Oxidized phospholipids in human MDA-MB-231 breast cancer cells treated with iron(III) salophene complexes

Human MDA-MB-231 triple-negative breast cancer cells were treated for 2 hours with 1, 3 or 10 µM of one of three related chlorido[N,N'-disalicylidene-1,2-phenylenediamine]iron(III) (salophene) complexes. These are anticancer iron compounds thought to drive ferroptosis by redox cycling and membrane lipid peroxidation. A comparison group received the GPX4 inhibitor RSL3 together with ferrostatin-1, a radical-trapping antioxidant that blocks ferroptotic lipid peroxidation. Targeted LC-MS/MS measured oxidized PE, PC and PI species carrying arachidonic (20:4) or adrenic (22:4) acid, with O, O2 and O3 giving the number of oxygens added.

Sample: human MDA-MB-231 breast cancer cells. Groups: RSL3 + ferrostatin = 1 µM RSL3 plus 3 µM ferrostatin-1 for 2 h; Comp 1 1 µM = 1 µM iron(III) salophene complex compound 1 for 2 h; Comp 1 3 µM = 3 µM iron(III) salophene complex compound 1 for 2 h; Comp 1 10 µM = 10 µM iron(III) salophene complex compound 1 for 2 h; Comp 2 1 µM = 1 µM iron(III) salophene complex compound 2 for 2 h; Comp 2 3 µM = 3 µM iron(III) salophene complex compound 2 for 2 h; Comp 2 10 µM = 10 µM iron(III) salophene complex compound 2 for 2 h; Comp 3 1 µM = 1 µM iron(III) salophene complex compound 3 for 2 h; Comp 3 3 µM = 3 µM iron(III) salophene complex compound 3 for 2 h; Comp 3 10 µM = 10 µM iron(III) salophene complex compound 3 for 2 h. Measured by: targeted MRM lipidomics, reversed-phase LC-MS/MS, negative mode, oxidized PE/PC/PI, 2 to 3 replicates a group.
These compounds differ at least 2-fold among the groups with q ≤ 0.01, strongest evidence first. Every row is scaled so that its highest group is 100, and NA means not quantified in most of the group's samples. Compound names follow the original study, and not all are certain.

metabolite,RSL3 + ferrostatin,Comp 1 1 µM,Comp 1 3 µM,Comp 1 10 µM,Comp 2 1 µM,Comp 2 3 µM,Comp 2 10 µM,Comp 3 1 µM,Comp 3 3 µM,Comp 3 10 µM
PC 16:0/20:4;O3,<1,92,82,95,60,72,100,71,83,95
PI 18:0/20:4;O3,<1,44,62,100,32,46,88,37,57,76
PE 18:1/20:4;O3,<1,40,69,100,34,59,80,38,50,71
PI 18:1/20:4;O2,<1,27,61,100,28,61,90,41,55,75
PE 18:0/20:4;O3,1,49,71,100,37,55,72,47,53,68
PI 18:1/20:4;O3,<1,30,51,100,24,41,86,24,46,77
PI 18:0/22:4;O3 (tentative),1,34,58,100,36,43,79,33,54,64
PC 18:1/20:4;O2,2,65,74,71,66,98,89,61,100,76
PC 18:1/20:4;O3,2,95,72,92,63,60,80,58,76,100
PI 18:0/20:4;O2,2,37,56,100,36,48,86,38,56,72
PI 18:1/20:4;O,4,36,65,100,32,52,91,46,55,87
PC 16:0/22:4;O2 (tentative),5,59,95,100,41,98,84,32,80,83
PI 18:0/22:4;O2 (tentative),4,33,57,100,29,38,94,35,53,60
PC 18:0/20:4;O2,5,49,70,100,54,72,96,50,72,98
PI 16:0/20:4;O,4,28,54,100,30,39,73,38,46,65
PE 18:1/20:4;O2,7,52,88,100,45,76,89,49,67,91
PE 16:0/20:4;O,10,63,95,98,54,93,100,79,94,88
PE 16:0/22:4;O,10,82,85,88,64,86,84,80,100,86
PI 18:0/20:4;O,7,47,70,100,44,49,100,53,67,79
PE 18:0/20:4;O2,7,51,62,100,46,73,76,54,70,74
PE 18:0/22:4;O2 (tentative),8,58,74,73,64,100,75,63,91,75
PE 18:1/20:4;O,13,73,83,93,66,81,91,80,90,100
PC 18:0/20:4;O,17,89,83,89,66,79,89,77,87,100
PC 16:0/20:4;O,20,81,84,89,65,83,97,84,85,100
PI 16:0/20:4;O3,14,41,52,100,33,55,98,40,56,90
PC 18:1/20:4;O,21,87,88,88,75,80,88,90,100,96
PI 18:0/22:4;O,14,51,73,100,49,51,95,53,70,70
PC 16:0/20:4;O2,22,59,83,73,56,94,83,60,100,92
PE 18:0/20:4;O,22,68,85,100,66,71,82,78,86,91

Most oxidized PI and PE species, especially those with two or three added oxygens, climb with dose of compound 1 and peak at 10 µM. Compounds 2 and 3 also give their highest levels mostly at 10 µM. In the RSL3 plus ferrostatin-1 group these species mostly stay below 10% of the maximum. This profile has no vehicle-only or RSL3-only group, so that low level cannot be credited to ferrostatin-1. Most oxidized PC species respond to dose less than the PI species, and the compound 3 groups have only two replicates each.